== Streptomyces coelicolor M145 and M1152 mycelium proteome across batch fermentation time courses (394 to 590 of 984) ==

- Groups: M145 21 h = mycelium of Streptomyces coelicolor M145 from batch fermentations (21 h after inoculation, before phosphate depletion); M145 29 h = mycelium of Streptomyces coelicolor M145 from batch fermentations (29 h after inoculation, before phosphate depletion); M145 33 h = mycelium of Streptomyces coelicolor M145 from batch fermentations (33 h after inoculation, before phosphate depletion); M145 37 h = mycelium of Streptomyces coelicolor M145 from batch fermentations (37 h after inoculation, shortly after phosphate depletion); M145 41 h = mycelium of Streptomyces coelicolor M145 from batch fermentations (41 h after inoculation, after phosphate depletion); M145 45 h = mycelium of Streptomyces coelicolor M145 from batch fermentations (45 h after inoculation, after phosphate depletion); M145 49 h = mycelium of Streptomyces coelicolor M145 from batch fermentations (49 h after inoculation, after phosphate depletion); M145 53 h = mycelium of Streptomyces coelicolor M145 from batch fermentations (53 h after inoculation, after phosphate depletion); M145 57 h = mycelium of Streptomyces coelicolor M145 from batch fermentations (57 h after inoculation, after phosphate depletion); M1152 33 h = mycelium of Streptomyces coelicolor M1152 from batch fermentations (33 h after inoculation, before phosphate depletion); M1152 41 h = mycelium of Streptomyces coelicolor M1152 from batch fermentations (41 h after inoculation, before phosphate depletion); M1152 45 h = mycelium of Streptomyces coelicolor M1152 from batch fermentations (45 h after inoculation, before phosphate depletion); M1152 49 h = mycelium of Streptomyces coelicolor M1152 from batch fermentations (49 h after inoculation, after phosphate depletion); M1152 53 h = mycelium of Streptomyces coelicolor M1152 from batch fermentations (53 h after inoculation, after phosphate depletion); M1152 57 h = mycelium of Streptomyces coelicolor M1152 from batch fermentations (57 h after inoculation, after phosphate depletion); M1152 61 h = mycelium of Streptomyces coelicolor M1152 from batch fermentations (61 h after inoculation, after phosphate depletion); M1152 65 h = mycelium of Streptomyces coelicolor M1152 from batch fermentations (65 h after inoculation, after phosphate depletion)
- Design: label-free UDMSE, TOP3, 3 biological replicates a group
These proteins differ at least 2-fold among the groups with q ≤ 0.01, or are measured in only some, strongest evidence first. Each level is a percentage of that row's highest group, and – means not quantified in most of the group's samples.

id	protein_name	M145 21 h	M145 29 h	M145 33 h	M145 37 h	M145 41 h	M145 45 h	M145 49 h	M145 53 h	M145 57 h	M1152 33 h	M1152 41 h	M1152 45 h	M1152 49 h	M1152 53 h	M1152 57 h	M1152 61 h	M1152 65 h
era	GTPase Era	11	16	29	17	19	36	62	65	100	18	18	19	24	15	20	17	13
SCO5185	putative peptidase	100	57	29	56	39	62	36	34	38	22	28	27	23	29	26	22	20
SCO4043	Type II toxin-antitoxin system VapB family antitoxin	14	14	11	–	13	14	19	31	100	–	–	–	–	–	–	–	–
SCO5892	polyketide synthase	75	60	57	40	38	100	84	92	98	58	38	38	36	31	33	37	36
rpmB1	Large ribosomal subunit protein bL28A	63	77	96	100	59	40	41	25	3	49	50	45	48	40	41	74	42
SCO4934	putative lipoprotein	72	49	46	41	46	53	50	52	40	80	100	100	92	89	78	64	75
SCO0386	putative asparagine synthetase	22	–	29	20	36	72	64	58	100	19	39	46	43	45	55	75	83
SCO7466	putative ATP/GTP-binding protein	100	52	39	18	16	–	–	–	–	28	27	20	–	–	16	–	–
SCO3074	putative integral membrane protein	18	58	49	55	55	100	100	83	84	20	16	17	17	–	–	–	–
SCO6278	putative integral membrane transport protein	–	100	59	51	66	75	91	91	96	–	–	–	–	–	–	–	–
glmU	Bifunctional protein GlmU	66	67	72	74	68	59	59	48	41	97	85	93	97	99	97	100	98
idi	Isopentenyl-diphosphate Delta-isomerase	40	54	63	74	77	100	71	80	64	32	41	52	54	64	53	50	50
aroH	Phospho-2-dehydro-3-deoxyheptonate aldolase	87	70	69	66	64	57	46	47	41	100	80	85	76	95	81	80	69
SCO0174	putative DNA-binding protein	–	31	46	51	62	36	37	35	13	32	55	77	93	100	82	67	69
SCO5028	putative ATP-binding protein	28	28	33	57	100	64	72	84	69	33	43	27	31	34	36	37	33
SCO4252	Phage tail protein	88	83	76	94	87	97	84	100	75	35	37	40	40	44	48	50	52
fbiC	FO synthase	28	56	58	67	65	13	–	–	12	56	83	97	100	100	33	20	20
SCO4633	NAD(P)-binding domain-containing protein	–	–	–	–	–	–	–	–	–	8	–	–	53	100	59	57	67
moaC	Cyclic pyranopterin monophosphate synthase	59	62	80	100	73	89	69	74	59	54	46	49	47	48	47	36	31
SCO2011	putative branched chain amino acid transport ATP- binding protein	100	70	64	49	62	66	71	63	74	59	44	43	36	36	38	46	44
pepPI	Xaa-Pro aminopeptidase 1	45	62	65	68	79	73	74	71	71	79	93	97	99	96	99	100	100
SCO2469	putative reductase	15	24	38	40	50	70	81	58	44	19	33	47	86	56	63	100	77
SCO3610	putative peptide hydrolase	41	45	60	68	80	77	67	72	57	69	77	90	87	100	87	75	81
SCO3841	DUF2252 domain-containing protein	59	34	34	27	27	29	34	40	35	41	100	77	76	64	63	59	61
SCO5081	hypothetical protein	–	12	10	12	10	16	23	100	76	8	10	14	11	11	11	19	10
SCO1506	conserved ATP/GTP binding protein	92	84	100	47	85	63	95	61	66	22	19	34	51	28	50	38	43
aroB	3-dehydroquinate synthase	76	53	63	52	41	43	37	29	24	100	64	55	65	54	52	39	35
SCO1868	Aminotransferase class V domain-containing protein	30	35	32	36	41	56	44	50	60	50	76	68	75	89	100	99	86
SCO6408	clp protease ATP binding subunit	31	90	98	100	19	99	14	11	17	93	21	15	10	13	10	18	11
SCO5304	putative sensor-like histidine kinase	100	–	22	25	25	26	19	–	–	23	26	29	30	38	33	35	37
SCO6795	conserved hypothetical protein SC1A2.04.	–	40	73	58	61	47	80	89	100	49	–	–	–	–	–	28	17
SCO0233	putative DNA-binding protein	51	100	86	27	18	20	31	21	34	68	36	33	26	21	22	24	16
SCO3398	putative dihydropteroate synthase	20	27	29	44	47	77	80	81	98	25	58	63	80	100	83	82	75
clpB	Chaperone protein ClpB	36	67	65	71	81	86	94	88	100	81	56	56	55	63	75	74	88
SCO0217	nitrate reductase beta chain NarH2	17	62	68	92	92	64	83	28	50	23	98	95	100	94	50	46	41
SCO6961	Amidohydrolase-related domain-containing protein	30	21	21	17	23	31	43	32	74	100	73	59	39	51	70	90	71
SCO4644	Putative adenosine/adenine deaminase	46	21	23	23	18	15	27	24	31	100	23	18	14	12	13	18	16
SCO5732	Uncharacterized protein	45	100	51	39	55	37	37	61	93	24	–	27	35	28	30	35	33
SCO0383	Glycosyltransferase subfamily 4-like N-terminal domain-containing protein	20	32	26	20	42	60	93	60	100	36	34	41	40	48	62	99	98
SCO2321	putative secreted protein	83	85	72	100	76	72	57	47	35	65	67	61	58	56	41	34	31
SCO7632	GlcNAc-PI de-N-acetylase	37	100	70	30	25	22	21	28	28	52	32	26	26	33	34	21	28
SCO7294	Stress protein	–	61	53	48	42	28	61	100	47	–	4	4	7	6	–	–	–
SCO3877	putative 6-phosphogluconate dehydrogenase	100	86	82	75	70	61	51	54	47	88	59	53	54	53	52	46	48
SCO1509	possible hydrolase	100	86	–	–	–	–	–	10	18	–	–	–	–	–	–	–	–
pepA	Probable cytosol aminopeptidase	47	66	69	71	82	92	95	99	100	63	71	77	75	79	84	83	87
SCO5577	putative chromosome associated protein	78	96	74	99	100	82	86	43	41	25	33	34	59	30	39	37	29
trxB	Thioredoxin reductase	49	100	94	79	69	65	61	61	59	89	92	90	86	96	91	89	88
purQ	Phosphoribosylformylglycinamidine synthase subunit PurQ	100	62	51	70	55	48	40	38	32	75	85	73	75	60	58	53	40
SCO2368	TerD domain-containing protein	41	59	52	58	76	84	92	94	100	65	71	79	77	84	88	91	88
SCO3956	putative ABC transporter ATP-binding protein	10	13	13	15	21	64	30	100	73	21	27	21	32	28	27	20	37
SCO1091	putative acetyltransferase	25	100	20	18	17	20	18	17	18	25	24	41	20	18	28	30	24
SCO1917	HTH tetR-type domain-containing protein	100	20	26	21	31	38	42	–	–	65	48	54	55	47	41	–	44
SCO4986	putative D-aminoacylase	–	–	35	37	41	38	41	42	46	40	42	60	60	85	100	92	91
SCO5113	BldKB_ putative ABC transport system lipoprotein	79	65	58	61	76	76	91	100	100	49	57	53	60	55	62	70	78
SCO4505	cold shock protein	76	95	87	100	83	75	64	54	45	73	68	77	80	62	41	39	35
rpe	Ribulose-phosphate 3-epimerase	51	29	31	51	32	48	33	27	24	54	50	81	90	100	85	96	79
SCO3313	Hemerythrin-like domain-containing protein	17	63	57	66	60	72	55	83	100	29	25	–	–	–	22	–	–
SCO5998	putative UDP-N-acetylglucosamine transferase	100	83	27	29	28	32	33	38	83	85	40	85	48	35	37	54	32
SCO0797	putative integral membrane protein.	40	23	29	48	49	46	64	46	73	68	65	68	62	73	76	79	100
SCO0782	Putative ribose-phosphate pyrophosphokinase	16	52	48	48	37	32	41	29	26	45	100	59	75	82	60	55	52
SCO2375	putative secreted protein	–	–	–	21	53	44	59	68	100	19	22	37	24	32	44	53	54
SCO0394	PIG-L family deacetylase	–	–	–	37	32	54	61	62	100	26	43	44	44	56	67	72	75
SCO5090	Actinorhodin polyketide synthase bifunctional cyclase/dehydratase	–	–	–	–	–	–	20	74	100	–	–	–	–	–	–	–	–
argJ	Arginine biosynthesis bifunctional protein ArgJ	88	88	100	92	74	61	47	44	46	100	81	75	80	75	68	59	53
SCO7251	Aminoglycoside phosphotransferase domain-containing protein	–	19	20	14	–	100	–	–	–	–	–	–	–	–	–	–	–
SCO6243	malate synthase	–	25	32	36	35	37	29	35	34	55	83	60	100	60	71	59	48
SCO5385	putative 3-hydroxybutyryl-coA dehydrogenase	37	45	54	57	68	72	70	76	87	61	82	72	72	84	89	100	98
SCO6660	Glucose-6-phosphate dehydrogenase assembly protein OpcA	67	90	88	87	94	91	100	90	80	56	47	50	55	51	56	53	59
SCO0848	putative oxidoreductase.	–	–	–	62	59	69	59	60	52	43	43	56	65	100	68	65	61
SCO4165	DUF1416 domain-containing protein	61	90	84	91	83	50	59	54	33	74	100	89	98	93	71	38	40
pglX	Adenine-specific methyltransferase PglX	75	70	75	85	96	94	100	65	75	34	36	35	36	31	36	34	35
SCO2582	Peptidase M48 domain-containing protein	21	26	36	48	56	80	86	87	100	31	39	41	40	47	56	65	78
SCO7481	Co-chaperone DjlA N-terminal domain-containing protein	38	52	57	65	67	68	73	68	68	60	64	62	65	87	96	91	100
msiK	Diacetylchitobiose uptake system ATP-binding protein MsiK	74	70	60	50	44	45	46	48	46	100	76	66	59	50	50	48	46
SCO5580	putative prokaryotic docking protein	41	48	61	65	72	79	88	86	100	43	51	47	51	53	58	58	57
afsR	Regulatory protein AfsR	67	78	64	40	69	45	92	100	93	36	40	27	38	20	30	25	46
SCO4877	Uncharacterized protein	–	–	–	32	43	45	48	73	100	–	–	–	–	46	54	61	57
SCO0201	putative integral membrane protein SCJ12.13c	22	100	78	45	41	45	49	40	28	29	62	69	79	67	42	36	38
glnR	Transcriptional regulatory protein GlnR	100	33	28	–	–	29	–	26	32	45	–	–	–	31	40	41	41
SCO1977	putative glutamate synthase small subunit	43	45	100	57	72	48	33	–	–	8	10	–	11	10	–	–	–
SCO0681	putative ferredoxin/ferredoxin-NADP reductase (putative secreted protein)	100	88	79	58	44	45	41	49	69	83	54	50	47	36	35	35	34
mdh	Malate dehydrogenase	47	78	87	86	90	93	94	96	95	79	72	88	96	99	100	99	100
kdpC	Potassium-transporting ATPase KdpC subunit	26	36	43	55	47	51	64	86	100	34	43	46	58	63	61	63	57
dapD	2,3,4,5-tetrahydropyridine-2,6-dicarboxylate N-succinyltransferase	100	84	87	65	58	52	50	50	51	83	65	66	58	58	57	52	49
SCO4441	putative DNA-binding protein	39	47	47	59	43	42	42	29	24	73	95	100	94	75	54	54	55
SCO1074	putative peptidase	45	56	60	68	84	91	93	88	100	63	66	72	74	77	82	81	83
SCO7147	putative ketoreductase	100	67	63	49	40	44	–	–	21	74	97	–	–	–	–	–	–
SCO3052	putative UDP-glucose 6-dehydrogenase	27	100	21	94	16	16	14	13	15	17	20	15	16	16	16	16	14
SCO6217	Uncharacterized protein	–	100	49	32	32	32	31	31	25	–	–	–	–	–	–	–	–
ppk	Polyphosphate kinase	59	66	25	30	49	63	81	82	100	–	12	26	21	37	48	65	74
SCO0803	putative RNA polymerase sigma factor.	–	–	–	29	–	44	43	31	33	85	66	65	100	67	83	67	71
SCO1816	TldD/PmbA family protein	73	82	80	94	100	16	23	30	10	6	91	7	10	30	30	32	31
SCO6638	GmrSD restriction endonucleases N-terminal domain-containing protein	26	85	59	64	100	56	56	58	60	87	91	61	57	60	59	55	54
dcd	dCTP deaminase, dUMP-forming	71	22	66	67	81	62	80	72	100	53	21	29	27	25	16	22	–
SCO3059	phosphoribosylaminoimidazole carboxylase catalytic subunit PurE	80	82	84	100	98	91	90	86	73	55	48	52	57	53	52	53	46
SCO4352	putative oxidoreductase	42	63	90	92	100	96	85	85	90	51	58	72	59	72	69	76	73
fba	Fructose-bisphosphate aldolase	77	83	92	97	100	91	75	57	47	65	70	69	68	77	79	87	85
SCO1726	putative ATPase	100	–	–	–	16	23	23	–	–	24	33	23	19	19	20	29	–
SCO2902	dITP/XTP pyrophosphatase	–	22	33	38	45	70	42	38	48	26	27	34	41	56	70	100	60
SCO2958	putative transcriptional regulator	100	32	17	16	19	24	26	21	31	34	29	23	21	19	20	21	21
SCO7657	putative secreted protein	–	–	31	24	50	43	59	66	100	35	20	20	–	24	24	36	38
SCO1132	putative oxidoreductase	–	21	74	36	30	–	–	70	100	98	41	75	48	38	74	53	55
SCO1907	Uncharacterized protein	36	35	31	44	33	25	30	35	23	16	100	97	23	17	30	33	19
SCO4945	putative dehydrogenase	89	81	100	77	66	59	46	40	–	56	34	35	32	30	33	42	46
SCO6099	adenylylsulfate kinase	100	75	72	45	36	23	30	24	25	57	45	80	58	34	27	29	29
SCO1903	putative transport associated protein	40	66	86	96	100	96	94	88	84	58	67	60	64	66	77	76	80
SCO2910	putative cysteine synthase	71	100	92	85	73	55	51	47	58	80	90	91	79	74	53	48	45
SCO4637	MaoC-like domain-containing protein	52	55	59	56	58	56	54	48	55	100	91	83	81	79	79	80	74
SCO0641	tellurium resistance protein	35	39	32	47	53	66	80	89	93	60	58	62	67	91	72	100	78
SCO3962	prephenate dehydratase	18	56	57	44	39	100	–	–	–	60	93	93	15	–	–	–	–
SCO6062	putative ABC transporter ATP-binding subunit	100	50	49	30	27	25	38	34	42	52	29	24	22	21	26	22	20
SCO1346	putative 3-oxoacyl-[acyl-carrier protein] reductase	47	52	60	48	43	46	37	41	45	87	100	82	77	73	66	61	54
SCO4948	nitrate reductase beta chain NarH3	34	34	31	47	60	100	94	83	89	36	34	43	56	39	74	96	87
SCO7102	Uncharacterized protein	100	96	76	71	54	70	49	45	35	85	53	64	53	51	44	47	38
SCO1937	putative glucose-6-phosphate 1-dehydrogenase	50	50	63	66	70	90	96	94	100	57	55	52	48	59	67	77	86
SCO6267	NmrA-like domain-containing protein	–	–	–	–	–	–	–	–	–	100	81	75	70	55	60	62	61
SCO4645	aspartate aminotransferase	100	89	95	88	81	71	64	61	53	82	82	80	70	70	63	56	48
pksC	Serine/threonine-protein kinase PksC	47	42	50	55	55	67	66	84	76	68	70	92	88	90	100	90	98
SCO3659	YbjN domain-containing protein	45	48	43	53	51	60	61	62	48	76	87	92	85	96	95	100	100
glyQS	Glycine--tRNA ligase	68	73	80	67	64	59	47	50	49	100	90	76	67	68	63	59	50
prfA	Peptide chain release factor 1	100	54	36	23	27	19	22	18	17	46	39	47	31	29	29	24	21
murC	UDP-N-acetylmuramate--L-alanine ligase	88	90	100	99	86	86	77	85	72	57	54	53	54	53	44	42	42
hemB	Delta-aminolevulinic acid dehydratase	100	72	39	29	37	29	28	31	32	32	29	27	31	28	28	31	29
SCO1895	Probable 5-dehydro-4-deoxyglucarate dehydratase 1	57	85	100	30	–	8	7	–	–	55	45	16	46	10	–	–	16
SCO5038	putative integral membrane protein	34	31	26	30	27	34	40	51	42	32	49	54	64	53	73	91	100
SCO2369	putative thiol-specific antioxidant protein	47	62	62	79	78	74	64	64	58	67	89	97	100	95	92	76	81
SCO2975	FHA domain-containing protein	100	62	49	40	47	40	32	29	32	35	47	53	49	42	45	40	37
SCO2068	putative secreted alkaline phosphatase	53	39	44	48	48	57	60	91	100	59	48	41	49	31	35	44	49
SCO6009	solute-binding protein	73	80	88	84	84	71	78	65	60	100	75	57	55	49	49	45	50
pyrR	Bifunctional protein PyrR	100	16	–	–	12	14	87	–	50	22	27	30	40	23	27	27	45
SCO2183	putative pyruvate dehydrogenase E1 component	53	100	95	77	63	48	50	45	52	70	68	65	62	54	53	50	49
SCO2517	putative two-component system response regulator	–	–	–	–	23	67	68	92	100	–	–	–	–	–	–	–	–
SCO3977	putative protease (putative secreted protein)	37	91	90	91	90	93	90	85	72	100	75	66	57	68	67	45	61
SCO7477	putative membrane protein	100	54	68	43	49	43	44	33	–	39	40	40	36	40	35	31	35
mnmA	tRNA-specific 2-thiouridylase MnmA	67	100	76	65	91	81	69	57	94	57	71	43	66	39	38	32	33
SCO3857	putative regulatory protein	43	63	71	86	80	85	78	73	65	66	84	96	99	100	97	88	81
SCO4394	iron repressor	41	58	69	96	96	100	89	87	81	68	76	81	80	93	91	94	93
SCO4314	Mycothiol-dependent maleylpyruvate isomerase metal-binding domain-containing protein	29	36	28	45	42	36	32	44	42	80	65	79	82	87	86	100	88
SCO2951	putative malate oxidoreductase	69	68	69	81	69	69	60	62	49	95	100	93	92	82	93	87	98
clpP2	ATP-dependent Clp protease proteolytic subunit 2	48	82	87	88	95	82	80	82	78	76	78	82	85	96	98	100	100
SCO5006	putative septum site-determining protein	–	85	100	66	89	70	86	91	76	–	–	–	–	16	17	–	22
SCO1123	Uncharacterized protein	77	94	97	96	100	82	94	69	56	46	53	58	61	51	50	46	46
SCO0255	putative sigma factor	–	–	–	–	13	27	35	45	29	–	–	–	40	61	73	99	100
rlmN	Probable dual-specificity RNA methyltransferase RlmN	28	18	17	16	100	23	26	53	37	13	18	16	17	17	18	17	20
gcvP	Glycine dehydrogenase (decarboxylating)	59	57	42	53	52	63	73	76	81	96	75	93	86	100	90	88	96
SCO6148	Radical SAM protein	30	97	56	91	100	46	46	42	37	58	78	78	78	74	63	57	51
SCO2146	putative aminotransferase	37	43	38	40	22	26	29	46	–	100	47	83	37	16	–	23	–
ectC	L-ectoine synthase	100	44	66	38	44	51	35	9	26	54	83	61	59	58	72	56	60
katG	Catalase-peroxidase	49	69	81	86	84	80	75	78	76	58	73	73	72	86	94	100	85
SCO1654	putative two-component response regulator	100	15	81	79	85	75	75	70	56	25	50	50	83	55	53	57	67
SCO1671	ATP-binding domain-containing protein	–	42	38	35	54	67	72	76	100	30	34	43	46	54	85	60	85
SCO6102	putative nitrite/sulphite reductase	100	90	91	74	71	54	49	54	53	95	92	73	81	65	55	56	41
SCO6260	putative sugar kinase	–	–	–	–	–	–	–	–	–	20	95	–	100	–	–	–	–
SCO3063	putative two-component system reponse regulator	35	62	78	81	84	95	100	99	92	55	69	74	67	70	71	64	61
SCO7137	putative regulatory protein	56	69	85	100	79	66	61	64	67	77	48	44	40	50	43	39	35
SCO1925	Fe-S cluster assembly protein SufB	97	100	83	74	58	60	43	47	44	70	68	69	62	55	52	55	57
dxs2	1-deoxy-D-xylulose-5-phosphate synthase 2	86	100	53	35	35	43	51	56	88	46	43	52	54	51	62	67	90
rimP	Ribosome maturation factor RimP	66	75	91	94	88	87	100	94	87	77	61	63	62	64	63	45	52
SCO1530	HIT domain-containing protein	9	65	82	89	–	–	36	–	–	80	55	100	–	30	–	69	50
SCO2314	putative integral membrane protein	46	78	43	46	37	32	30	31	30	64	70	69	75	100	66	91	65
SCO6195	putative acetyl-coenzyme A synthetase	30	29	22	26	28	50	34	69	100	17	16	20	24	24	45	38	45
SCO5842	N-acetyltransferase domain-containing protein	26	26	30	25	24	29	33	45	100	23	22	20	23	25	26	25	28
SCO1788	GCN5-related N-acetyltransferase-like domain-containing protein	100	42	25	31	31	29	27	23	20	31	28	37	28	36	16	32	37
SCO4298	putative carboxylesterase	39	68	74	74	81	86	95	100	90	46	58	59	56	62	59	66	65
SCO1666	putative phosphatase	41	59	43	44	89	44	39	25	30	99	92	100	98	69	74	64	69
SCO7298	putative thioredoxin reductase.	24	30	–	–	–	–	–	57	48	38	81	100	–	–	–	–	–
SCO5040	protein-serine/threonine phosphatase	100	56	–	17	–	14	25	26	20	–	–	–	24	–	–	–	–
SCO2014	pyruvate kinase	85	65	76	97	100	98	80	78	74	68	55	50	42	68	60	68	67
SCO5265	DUF4097 domain-containing protein	53	39	32	47	38	62	68	100	78	46	44	46	41	38	43	46	48
SCO4282	putative dimeric protein	38	59	38	37	48	46	66	82	100	43	40	34	42	37	31	37	30
SCO5111	putative GTP-binding protein	100	89	85	83	82	75	79	69	51	64	51	50	53	51	48	44	46
tal1	Transaldolase 1	84	100	94	78	67	63	62	60	55	83	55	62	62	53	50	47	48
SCO5832	putative citrate synthase	79	100	79	93	81	78	44	42	–	48	38	47	42	45	36	34	–
mqnE	Aminodeoxyfutalosine synthase	100	62	65	71	55	45	46	35	48	49	60	57	65	63	68	64	63
SCO1793	putative secreted protein	59	50	47	31	53	88	68	66	52	83	100	97	94	99	100	90	94
SCO4847	putative D-alanyl-D-alanine carboxypeptidase	53	77	100	69	54	61	54	43	51	53	48	48	44	33	33	30	26
SCO7353	thioredoxin-dependent peroxiredoxin	100	57	33	–	–	–	–	–	–	30	–	–	–	–	–	–	–
SCO5446	Unknown Entry	–	–	–	19	21	18	20	100	–	–	18	16	14	23	55	–	–
SCO7562	putative transcriptional regulator	–	68	51	40	30	35	21	43	–	75	88	92	68	100	68	61	62
SCO1857	putative bifunctional protein (CbiGH)	100	56	56	67	56	39	46	35	50	71	67	70	74	58	41	60	31
fabH4	Beta-ketoacyl-[acyl-carrier-protein] synthase III 4	100	26	–	–	–	–	–	–	–	39	–	–	–	–	–	–	–
SCO6758	putative ABC transporter ATP-binding component	100	55	36	45	46	49	27	28	30	36	44	23	–	40	40	16	35
SCO3901	putative secreted penicillin-binding protein	100	81	92	64	50	39	32	35	–	53	26	29	–	34	42	36	62
SCO5251	acetyltransferase	63	34	–	–	–	–	30	–	–	100	92	76	68	56	64	64	81
SCO5774	glutamate permease	51	43	57	59	58	69	65	68	81	92	100	95	93	93	95	93	89
SCO0070	NAD-dependent epimerase/dehydratase domain-containing protein	–	37	52	57	28	62	42	57	100	24	21	22	25	41	–	61	26
rph	Ribonuclease PH	28	71	87	99	100	85	67	52	34	49	42	44	43	43	44	43	37
SCO5197	AIM24 family protein	37	28	36	38	42	72	72	66	78	88	68	73	73	56	61	100	93
SCO1475	putative primosomal protein n'	–	100	16	11	16	18	36	43	42	15	14	29	26	34	51	29	25
carB	Carbamoyl phosphate synthase large chain	100	54	58	59	46	45	41	56	47	67	61	54	55	48	49	54	57
pat	Aromatic amino acid aminotransferase	30	84	63	88	100	76	69	72	62	50	62	68	84	87	88	84	75
SCO1796	putative secreted protein	26	40	48	65	71	74	85	93	100	42	44	45	49	53	57	61	63
pglY	ATPase PglY	24	96	16	99	98	100	16	16	17	21	23	22	25	22	25	24	26
pyrE	Orotate phosphoribosyltransferase	100	51	37	30	41	38	51	55	41	52	45	49	47	58	63	53	64
SCO1563	putative acetyltransferase	55	42	39	21	43	43	49	67	78	100	75	61	71	60	60	81	63
SCO5544	putative membrane protein SC1C2.25c	100	43	29	34	44	42	46	39	48	62	46	45	41	33	37	40	50
SCO3433	Clp R domain-containing protein	52	45	42	42	48	51	58	49	50	70	100	95	98	70	66	66	76